Pseudomonas aeruginosa LESlike1 proteome under tobramycin, hydrogen peroxide and three β-lactams

LESlike1 is a β-lactam-susceptible clinical isolate related to the Liverpool Epidemic Strain from cystic fibrosis lung infection. Cultures in cation-adjusted Mueller-Hinton broth received, at this isolate's own MIC, tobramycin or hydrogen peroxide for 2 h, or aztreonam, carbenicillin or piperacillin for 4 h, alongside untreated cultures harvested at 2 h and 4 h. Tobramycin is an aminoglycoside that disrupts protein synthesis, hydrogen peroxide imposes oxidative stress, and the β-lactams block peptidoglycan cross-linking.

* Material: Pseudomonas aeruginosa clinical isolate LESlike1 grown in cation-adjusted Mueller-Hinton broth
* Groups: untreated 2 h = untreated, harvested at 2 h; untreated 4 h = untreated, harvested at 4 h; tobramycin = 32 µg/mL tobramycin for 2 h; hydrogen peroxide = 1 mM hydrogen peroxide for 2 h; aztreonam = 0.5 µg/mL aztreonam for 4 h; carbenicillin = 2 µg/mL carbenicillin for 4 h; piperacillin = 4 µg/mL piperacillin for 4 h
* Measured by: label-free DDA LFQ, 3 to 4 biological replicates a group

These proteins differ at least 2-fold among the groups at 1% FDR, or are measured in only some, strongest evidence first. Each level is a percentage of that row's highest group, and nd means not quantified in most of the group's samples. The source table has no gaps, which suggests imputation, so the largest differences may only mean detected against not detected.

gene	protein name	untreated 2 h	untreated 4 h	tobramycin	hydrogen peroxide	aztreonam	carbenicillin	piperacillin
PA4739	Osmotically-inducible protein Y	79	11	59	100	11	3	2
PA0604	Probable binding protein component of ABC transporter	78	10	57	100	5	3	<1
PA2659	PepSY domain-containing protein	100	18	82	90	15	7	2
PA3922	Uncharacterized protein PA3922	76	14	45	100	14	2	2
hcp1	Protein hcp1	9	10	7	7	14	100	16
PA3189	Probable permease of ABC sugar transporter	29	100	11	6	97	96	88
pigA	Heme oxygenase PigA	45	4	49	100	6	3	<1
PA0126	Lipoprotein	2	12	2	2	10	100	18
UPI0001890027		2	4	2	100	4	2	<1
azu	Azurin	100	22	74	99	16	10	8
katB	Catalase	3	6	2	100	3	5	3
PA5481	Uncharacterized protein PA5481	70	10	51	100	9	6	5
tssC1	Type VI secretion system sheath protein TssC1	13	14	11	9	19	100	24
PA0622	Probable bacteriophage protein	2	4	2	100	2	3	2
PA0277	Peptidase M48 domain-containing protein	2	5	1	<1	6	100	8
PA3313	Solute-binding protein family 3/N-terminal domain-containing protein	100	13	69	69	23	4	3
clpV1	AAA+ ATPase ClpV1	1	<1	<1	<1	5	100	8
UPI00002244DE		17	3	41	100	3	3	2
vgrG1a	Type VI secretion system spike protein VgrG1a	7	13	4	3	14	100	19
aotJ	L-arginine-binding protein	100	22	76	95	29	12	2
PA4328	UspA domain-containing protein	27	8	65	100	5	6	5
eco	Ecotin	100	22	93	71	48	5	3
PA1658	Type VI secretion system contractile sheath large subunit	5	3	4	7	7	100	10
PA1005	Putative beta-barrel assembly-enhancing protease	100	31	81	72	87	28	3
PA5359	Lipoprotein	79	7	43	100	7	4	5
phuR	Heme/hemoglobin uptake outer membrane receptor PhuR	10	7	23	100	3	2	<1
tssB1	Type VI secretion system sheath protein TssB1	6	9	5	1	20	100	24
PA0943	Dehydrogenase	100	33	87	74	49	12	1
PA0605	Probable permease of ABC transporter	86	11	67	100	8	4	10
dctA2	C4-dicarboxylate transport protein 2	88	22	89	100	3	29	17
PA1657	Type VI secretion system contractile sheath small subunit	7	5	4	7	4	100	5
PA3729	Flotillin family protein	25	30	13	14	36	100	38
PA4453	Toluene tolerance protein	100	31	70	75	38	14	8
vgrG1c	Type VI secretion system spike protein VgrG1c	3	3	3	2	3	100	8
PA0856	DUF2059 domain-containing protein	100	30	70	70	46	21	6
pqsA	Anthranilate--CoA ligase	43	83	11	8	81	100	78
PA5498	High-affinity zinc uptake system protein ZnuA	100	11	72	88	45	5	2
PA0848	Thioredoxin peroxidase	4	17	5	100	12	14	14
UPI0002CA1FB4		9	9	6	100	11	2	7
PA1342	L-glutamate/L-aspartate-binding protein	100	32	67	69	51	15	5
cysP	Thiosulfate-binding protein	100	25	53	45	39	8	11
PA0423	UPF0312 protein PA0423	100	33	45	76	58	16	7
PA0542	DUF1090 domain-containing protein	100	2	62	89	5	5	3
tse5	Toxin protein Tse5	4	6	6	9	13	100	19
arcB	Ornithine carbamoyltransferase, catabolic	63	29	86	100	25	31	28
PA2204	Probable binding protein component of ABC transporter	100	32	63	62	36	18	3
PA5445	Probable coenzyme A transferase	79	32	79	100	20	21	25
oprB	Porin B	36	77	23	22	100	75	87
phnA	Anthranilate synthase component 1, pyocyanine specific	5	60	5	3	55	100	100
ahpF	Alkyl hydroperoxide reductase subunit F	16	25	14	100	21	21	22
PA4738	UPF0337 protein PA4738	60	31	70	100	29	24	25
PA1287	Glutathione peroxidase	100	5	21	15	8	3	2
PA3187	Probable ATP-binding component of ABC transporter	38	84	20	18	100	86	92
PA3483	DUF4349 domain-containing protein	4	4	2	3	8	100	4
arcA	Arginine deiminase	57	34	80	100	24	30	26
dsbA	Thiol:disulfide interchange protein DsbA	100	30	69	75	39	14	4
PA0040	POTRA domain-containing protein	6	19	10	6	21	100	29
PA1069	Tetratricopeptide repeat protein	25	26	22	11	36	100	38
PA0070	Glycine zipper domain-containing protein	28	29	25	20	37	100	38
bfrB	Bacterioferritin BfrB	29	36	39	100	24	29	23
PA0364	Probable oxidoreductase	40	90	9	14	96	85	100
fumC2	Fumarate hydratase class II 2	27	9	31	100	5	7	3
UPI0003D59687		2	6	4	100	3	4	3
PA4502	Probable binding protein component of ABC transporter	73	46	73	100	53	23	16
PA0623	Probable bacteriophage protein	9	15	5	100	6	11	3
PA3931	Methionine ABC transporter substrate-binding protein	100	38	46	51	32	8	2
adhA	alcohol dehydrogenase	65	34	91	100	27	30	26
PA0080	Type VI secretion system lipoprotein TssJ	4	4	5	6	3	100	8
PA0459	Probable ClpA/B protease ATP binding subunit	63	32	88	100	29	32	27
PA4317	Transmembrane protein	23	20	14	12	27	100	29
PA5530	Probable MFS dicarboxylate transporter	100	6	79	55	9	13	6
PA4500	Dipeptide-binding protein	100	13	65	85	89	2	9
arcC	Carbamate kinase	72	31	98	100	25	32	27
PA1466	Glutathione S-transferase	9	17	6	100	21	20	13
ppk2	GDP-polyphosphate phosphotransferase	65	34	97	100	28	35	30
ggt	Glutathione hydrolase proenzyme	65	37	38	40	100	12	6
PA3716	WG repeat-containing protein	29	30	23	18	39	100	40
opdH	Cis-aconitate porin OpdH	12	63	12	6	100	82	18
cbpD	Chitin-binding protein CbpD	100	25	38	66	33	12	5
PA0314	L-cysteine transporter of ABC system FliY	100	23	60	75	30	5	2
PA1579	Uncharacterized protein PA1579	100	33	68	71	47	15	8
PA1048	Probable outer membrane protein	72	14	57	100	32	40	23
PA0315	DUF4399 domain-containing protein	100	33	59	63	48	15	8
UPI000188FE5A		5	7	9	100	3	6	6
PA5153	Amino acid (Lysine/arginine/ornithine/histidine/octopine) ABC transporter periplasmic binding protein	100	28	59	92	34	5	6
ohr	Organic hydroperoxide resistance protein	16	13	22	100	12	14	14
PA3613	Xylulose 5-phosphate/Fructose 6-phosphate phosphoketolase N-terminal domain-containing protein	71	41	84	100	33	43	30
PA5139	Solute-binding protein family 3/N-terminal domain-containing protein	100	40	68	70	41	7	18
prpD	2-methylcitrate dehydratase	23	25	28	100	15	18	10
PA5505	Probable TonB-dependent receptor	100	24	65	71	34	10	18
PA1791	Band 7 domain-containing protein	8	6	3	3	10	100	11
PA4107	EF-hand domain-containing protein	100	21	53	63	25	11	7
PA1746	Macro domain-containing protein	54	40	80	100	23	33	25
UPI000188FC9F		6	7	5	100	7	3	4
gcdH	glutaryl-CoA dehydrogenase (ETF)	68	42	86	100	36	41	35
spuD	Putrescine-binding periplasmic protein SpuD	100	36	62	81	53	23	17
PA4063	DUF2796 domain-containing protein	100	24	54	63	17	5	6
PA4675	Ferric aerobactin receptor	67	86	42	27	97	87	100
potA	Spermidine/putrescine import ATP-binding protein PotA	58	27	71	100	23	29	23
PA4496	Probable binding protein component of ABC transporter	60	12	41	100	59	7	9
hpd	4-hydroxyphenylpyruvate dioxygenase	55	88	45	35	100	91	92
PA5475	Acetyltransferase PA5475	66	33	91	100	23	32	23
phnB	Anthranilate synthase component 2, pyocyanine specific	11	30	7	28	100	94	15
PA2725	Probable chaperone	13	20	7	14	44	100	36
PA4489	Alpha-2-macroglobulin homolog	3	12	7	6	20	100	22
katA	Catalase A	49	39	58	100	36	39	35
PA2161	DUF2934 domain-containing protein	70	20	98	100	19	15	11
oprG	Outer membrane protein OprG	66	38	85	100	34	43	34
PA0388	DUF4426 domain-containing protein	100	22	70	98	30	13	13
msuD	Methanesulfonate monooxygenase	65	81	4	7	83	62	100
osmE	Osmotically inducible lipoprotein OsmE	57	31	78	100	30	34	30
UPI0000E8CF49		13	9	16	100	8	11	8
bdhA	3-hydroxybutyrate dehydrogenase	56	13	96	100	18	12	17
PA3611	Secreted protein	100	36	92	94	32	30	33
cpo	Chloroperoxidase	37	9	64	100	11	13	5
UPI000188FA79		6	10	7	100	3	8	6
prc	Periplasmic tail-specific protease	100	50	84	81	83	33	11
tagJ	Type VI secretion system accessory component TagJ	8	28	5	4	5	100	16
PA3190	Probable sugar-binding periplasmic protein	78	46	42	42	100	22	11
PA2562	RcnB family protein	100	29	99	96	11	19	21
PA4078	Probable nonribosomal peptide synthetase	38	9	47	100	7	7	9
UPI0003D5AC24		4	13	3	100	4	7	3
braC	Leucine-, isoleucine-, valine-, threonine-, and alanine-binding protein	100	49	66	74	96	28	17
PA0449	HotDog ACOT-type domain-containing protein	35	32	43	100	30	26	33
ppgL	Periplasmic gluconolactonase, PpgL	100	14	61	50	87	7	5
PA0587	UPF0229 protein PA0587	77	22	100	97	25	30	27
glpD	Glycerol-3-phosphate dehydrogenase	98	29	98	100	18	22	26
PA3003	Peptidoglycan-binding protein CsiV	98	9	73	100	49	16	6
ccoP2	Cbb3-type cytochrome c oxidase subunit	73	36	96	100	35	39	34
lolA	Outer-membrane lipoprotein carrier protein	100	36	63	64	42	24	22
PA3691	DUF4398 domain-containing protein	61	28	82	100	26	39	27
PA4352	UspA domain-containing protein	67	41	83	100	34	42	34
PA0460	DUF2780 domain-containing protein	97	40	100	88	32	27	24
PA0588	PrkA AAA domain-containing protein	65	34	84	100	33	37	32
eagT6	Effector EagT6	9	5	12	5	11	100	8
PA0309	DUF2059 domain-containing protein	86	6	96	100	47	11	9
lolB	Outer-membrane lipoprotein LolB	63	34	87	100	7	39	2
hutU	Urocanate hydratase	60	36	84	100	27	34	29
PA2504	Immunity protein Imm33 domain-containing protein	65	13	100	83	13	15	12
nirM	Cytochrome c-551	66	19	90	100	10	9	6
ptrB	Repressor, PtrB	12	9	5	100	6	5	7
PA3723	Probable FMN oxidoreductase	60	31	87	100	36	34	35
PA2331	Carboxymuconolactone decarboxylase-like domain-containing protein	70	27	74	100	20	23	14
PA5330	DUF4124 domain-containing protein	100	35	75	77	48	15	11
PA2815	Acyl-coenzyme A dehydrogenase	66	44	77	100	38	52	40
exaC		41	78	32	35	87	75	100
PA5217	Probable binding protein component of ABC iron transporter PA5217	100	38	62	54	63	22	22
PA0045	Curli production assembly/transport component CsgG	40	39	33	24	58	100	63
PA1624	Uncharacterized protein PA1624	100	48	89	90	49	33	22
mcpN	Methyl-accepting chemotaxis protein McpN	51	22	90	100	15	7	8
PA2760	Probable outer membrane protein	63	78	45	44	91	100	85
PA1171	Probable transglycolase	100	52	59	54	56	26	10
fdnG	Formate dehydrogenase-O, major subunit	61	89	44	50	95	100	97
ibpA	Heat-shock protein IbpA	29	23	100	33	25	25	23
PA4333	Fumarate hydratase class I	72	93	68	46	97	93	100
PA3309	UspA domain-containing protein	72	45	100	97	38	47	41
lptF	Lipotoxon F, LptF	54	38	71	100	31	43	31
PA0462	Retropepsin-like aspartic endopeptidase domain-containing protein	76	15	62	100	15	21	10
PA1339	Amino acid ABC transporter ATP binding protein	44	100	17	11	100	90	100
recN	DNA repair protein RecN	5	4	6	100	8	9	5
PA4132	HTH gntR-type domain-containing protein	22	11	53	100	16	5	6
osmC	Osmotically inducible protein OsmC	68	32	76	100	34	38	29
PA4105	Uncharacterized protein	25	33	18	24	31	28	100
clpB	Chaperone protein ClpB	52	47	100	57	46	46	49
dnaK	Chaperone protein DnaK	47	45	100	51	46	48	51
bioB	Biotin synthase	76	49	91	100	43	44	47
atpE	ATP synthase subunit c	49	100	32	19	91	89	99
PA2462	Filamentous haemagglutinin FhaB/tRNA nuclease CdiA-like TPS domain-containing protein	21	34	25	7	33	100	50
grpE	Protein GrpE	45	47	100	41	49	49	54
PA4495	DUF541 domain-containing protein	73	47	88	100	44	45	42
PA5508	Probable glutamine synthetase	55	94	45	34	87	95	100
pppA	PppA	27	20	27	19	15	100	12
PA3730	DUF1449 family protein	15	15	7	8	15	100	7
prpC	Citrate synthase	52	86	53	49	89	89	100
fdnH	Formate dehydrogenase iron-sulfur subunit	59	86	38	40	85	100	95
PA5136	Exo-alpha-sialidase	16	15	11	10	29	100	54
PA3728	AAA family ATPase	19	15	22	30	36	100	44
surA	Chaperone SurA	100	57	81	89	87	38	25
PA3675	DUF4197 domain-containing protein	100	55	73	79	49	31	34
PA5435	Probable transcarboxylase subunit	66	85	58	48	93	88	100
PA0644	Uncharacterized protein	21	13	11	14	12	100	12
PA2433	Secreted protein	68	11	27	100	11	5	9
recA	Protein RecA	44	42	44	100	49	45	51
sodA	Superoxide dismutase [Mn]	20	9	7	100	12	8	15
PA1288	Probable outer membrane protein	54	89	47	46	95	87	100
ldh	Leucine dehydrogenase	55	16	100	87	14	21	21
acsA1	Acetyl-coenzyme A synthetase 1	75	92	56	47	94	92	100
trxB2	Thioredoxin reductase	8	29	7	100	22	26	22
PA4487	DUF2135 domain-containing protein	19	15	12	23	19	100	16
ppkA	non-specific serine/threonine protein kinase	14	7	11	5	22	100	20
PA2116	Putative hydro-lyase PA2116	88	37	100	100	37	45	36
PA0659	DUF805 domain-containing protein	37	45	43	28	52	100	56
thiC	Phosphomethylpyrimidine synthase	37	80	22	21	89	72	100
PA0962	Probable dna-binding stress protein	47	38	57	100	39	44	43
ppiA	Peptidyl-prolyl cis-trans isomerase A	100	36	60	59	43	11	11
PA2776	FAD dependent oxidoreductase domain-containing protein	58	44	100	93	37	49	27
htpG	Chaperone protein HtpG	48	53	100	45	54	55	57
ahpC	Alkyl hydroperoxide reductase C	41	42	41	100	41	43	45
PA4104	DoxX family protein	49	79	35	41	91	80	100
PA2119	Alcohol dehydrogenase (Zn-dependent)	34	30	85	100	15	13	17
spdH	Spermidine dehydrogenase, SpdH	100	11	26	48	69	13	23
amrZ	Transcription factor AmrZ	23	30	100	44	17	28	13
PA0122	Hemolysin	61	14	100	91	24	69	12
PA4874	Phosphate starvation-inducible protein	70	16	85	100	23	40	21
PA2160	Probable glycosyl hydrolase	16	13	17	100	13	17	10
hldD	ADP-L-glycero-D-manno-heptose-6-epimerase	33	37	61	100	17	32	17
braF	High-affinity branched-chain amino acid transport ATP-binding protein BraF	45	82	15	27	100	90	84
PA3038	Probable porin	31	79	21	28	100	71	76
PA1768	Retropepsin-like aspartic endopeptidase domain-containing protein	100	33	74	83	70	27	28
PA4058	Lipoprotein	56	76	46	34	74	100	84
pirA	Ferric enterobactin receptor PirA	27	33	31	100	13	18	15
gbt	Glycine betaine transmethylase	80	91	26	64	88	86	100
PA2728	Uncharacterized protein	14	62	84	9	86	100	93
phuT	Heme-transport protein, PhuT	56	69	78	100	22	34	26
UPI0001545FBE		24	33	18	100	13	10	19
PA0329	UPF0339 protein PA0329	68	43	91	100	39	58	48
PA1789	UspA domain-containing protein	71	51	100	99	48	56	54
PA4129	DUF934 domain-containing protein	63	38	63	100	58	19	11
PA1068	Probable heat shock protein (Hsp90 family)	17	23	21	10	43	100	51
PA0586	SpoVR family protein	68	61	98	100	41	55	43
PA2604	Uncharacterized protein PA2604	65	83	35	58	76	100	81
PA5113	DUF3999 domain-containing protein	30	10	10	10	23	100	24
fiuA	Metal-pseudopaline receptor CntO	53	84	51	13	100	90	92
PA3450	Probable antioxidant protein	44	100	39	37	66	87	72
PA5506	HTH rpiR-type domain-containing protein	30	74	60	15	53	100	96
gcvP2	Glycine dehydrogenase (decarboxylating) 2	73	16	57	100	14	33	13
UPI000188FA6D		22	23	13	100	17	21	16
PA4322	AAA+ ATPase domain-containing protein	53	60	45	43	64	100	69
pheC	Cyclohexadienyl dehydratase	84	55	100	42	94	15	11
PA1517	NodB homology domain-containing protein	53	73	55	21	61	100	74
PA2533	Probable sodium:alanine symporter	38	64	22	25	80	76	100
PA4782	Uncharacterized protein	59	87	50	38	92	99	100
PA0754	Tripartite tricarboxylate transporter substrate binding protein	69	49	46	52	100	22	13
maiA	Maleylacetoacetate isomerase	48	100	59	66	97	85	86
pdxH	Pyridoxine/pyridoxamine 5'-phosphate oxidase	77	52	88	100	46	52	42
PA1041	Probable outer membrane protein	69	45	100	100	49	57	51
PA3731	PspA/IM30 family protein	55	57	43	41	58	100	63
cynS	Cyanate hydratase	14	25	36	100	23	42	14
UPI000188FFC0		18	30	30	14	27	100	48
PA5507	Isochorismatase-like domain-containing protein	70	82	60	48	92	98	100
PA0553	Uncharacterized protein	35	27	100	80	40	29	23
pqsE	2-aminobenzoylacetyl-CoA thioesterase	89	45	100	43	49	51	38
braE	High-affinity branched-chain amino acid transport system permease protein BraE	25	77	18	14	100	53	89
nuh	Nonspecific ribonucleoside hydrolase	87	62	86	100	81	44	37
PA0656	Probable HIT family protein	100	35	92	95	20	18	26
fadD2	Long-chain-fatty-acid--CoA ligase	28	100	48	23	80	87	81
PA3347	STAS domain-containing protein	68	54	84	100	39	46	42
hslU	ATP-dependent protease ATPase subunit HslU	47	45	100	44	46	48	50
PA3041	Transmembrane protein	54	27	84	100	29	33	22
PA1344	Probable short-chain dehydrogenase	65	45	79	100	41	44	38
PA3762	NGG1p interacting factor NIF3	21	22	100	86	28	16	31
fdhE	Protein FdhE homolog	65	93	56	42	86	86	100
PA2581	Lipoprotein	18	32	25	22	51	100	46
lasI	Acyl-homoserine-lactone synthase	35	49	71	100	31	42	33
liuR	Regulator of liu genes	21	90	76	56	96	95	100
PA2854	L,D-TPase catalytic domain-containing protein	100	50	78	80	74	40	28
PA5178	Potassium binding protein Kbp	52	41	88	100	37	60	43
anr	Transcriptional activator protein anr	65	86	57	45	89	100	91
opgG	Glucans biosynthesis protein G	100	64	94	88	86	47	33
PA2550	Probable acyl-CoA dehydrogenase	57	36	90	100	22	42	17
PA5494	DUF2782 domain-containing protein	76	60	74	100	44	37	35
fpvB	Second ferric pyoverdine receptor FpvB	100	19	78	88	71	25	22
PA1913	Uncharacterized protein	26	78	39	58	82	100	71
cpoB	Cell division coordinator CpoB	100	63	87	84	77	45	37
eda	2-dehydro-3-deoxy-phosphogluconate aldolase	75	90	70	49	100	76	86
groES	Co-chaperonin GroES	56	51	100	55	46	43	47
PA0746	Cyclohexane-1-carbonyl-CoA dehydrogenase	47	86	58	63	100	82	94
spuE	Spermidine-binding periplasmic protein SpuE	100	69	77	91	81	48	36
PA1228	Uncharacterized protein	100	45	71	82	35	43	43
PA1597	Dienelactone hydrolase domain-containing protein	61	55	100	74	52	52	46
PA1340	Glutamate/aspartate import permease protein GltK	62	75	38	29	91	100	89
PA1324	Carboxypeptidase regulatory-like domain-containing protein	75	39	94	100	44	53	36
sdhD	Succinate dehydrogenase hydrophobic membrane anchor subunit	65	98	55	39	96	99	100
PA4679	Protein TonB	31	100	38	20	90	85	95
sdhC	Succinate dehydrogenase cytochrome b556 subunit	73	100	67	42	79	90	95
PA3022	MOSC domain-containing protein	88	57	100	83	52	63	47
nadD	Probable nicotinate-nucleotide adenylyltransferase	40	38	32	100	37	32	44
phhA	Phenylalanine-4-hydroxylase	56	91	37	41	100	72	67
PA1662	Probable ClpA/B-type protease	42	29	37	35	42	100	51
PA3836	ABC transporter substrate-binding protein	100	67	82	69	97	37	58
PA3123	RidA family protein	72	55	100	81	41	48	36
ansB	Glutaminase-asparaginase	95	80	100	97	93	59	38
dsbC	Thiol:disulfide interchange protein	100	54	69	85	90	40	43
kynB	Kynurenine formamidase	60	90	65	45	98	79	100
dnaJ	Chaperone protein DnaJ	56	54	100	49	51	57	52
PA3413	YebG family protein	28	68	30	100	35	43	43
fusB	Elongation factor G 2	52	42	66	100	40	50	32
PA0938	Chain-length determining protein	58	64	56	43	80	100	81
PA0793	2-methylaconitate cis-trans isomerase PrpF	56	95	54	40	83	84	100
rpsN	Small ribosomal subunit protein uS14	90	34	100	73	27	47	36
PA3787	M23 family metallopeptidase	100	65	70	94	33	45	27
PA4889	Probable oxidoreductase	91	64	76	100	44	48	54
rubA1	Rubredoxin-1	58	100	46	34	84	66	73
morB	Morphinone reductase	71	100	66	49	88	82	80
pfpI	Protease PfpI	57	47	79	100	38	39	40
leuC	3-isopropylmalate dehydratase large subunit	77	100	77	41	92	87	89
hslV	ATP-dependent protease subunit HslV	57	58	100	61	49	53	50
PA4933	Transmembrane protein	59	100	33	29	74	73	91
UPI00036E60EB		52	49	42	44	52	100	54
PA3672	Probable ATP-binding component of ABC transporter	63	94	48	65	89	100	99
PA1641	Lipoprotein	75	48	100	85	46	52	53
PA5076	Probable binding protein component of ABC transporter	84	73	76	94	100	49	46
yfiB	Outer-membrane lipoprotein YfiB	66	54	100	81	43	52	47
PA3469	Bacterial bifunctional deaminase-reductase C-terminal domain-containing protein	62	100	41	47	77	83	100
PA5152	Probable ATP-binding component of ABC transporter	61	75	48	46	100	77	75
PA3670	Uncharacterized protein	63	85	50	62	91	100	89
pqsL	Probable FAD-dependent monooxygenase	75	79	62	48	90	100	95
PA5305	DUF1318 domain-containing protein	100	55	77	88	48	42	56
pscU	Translocation protein in type III secretion	56	65	100	43	54	65	61
pssA	CDP-diacylglycerol--serine O-phosphatidyltransferase	66	75	52	50	83	100	76
PA2321	Gluconokinase	81	54	100	73	43	54	47
PA3461	Osmoprotectant NAGGN system M42 family peptidase	77	62	82	100	58	47	58
sdhE	FAD assembly factor SdhE	74	61	100	98	45	51	53

The catalase KatB is strongly elevated after hydrogen peroxide, as are the heme oxygenase PigA and the heme receptor PhuR. Components of the H1 type VI secretion system (Hcp1, ClpV1, VgrG1a, TssB1, TssC1) are highest after carbenicillin. Periplasmic proteins including OsmY, azurin, ecotin and the arginine-binding protein AotJ are high in the 2 h samples and after peroxide but low after carbenicillin and piperacillin, so sampling time and envelope damage both shape this group.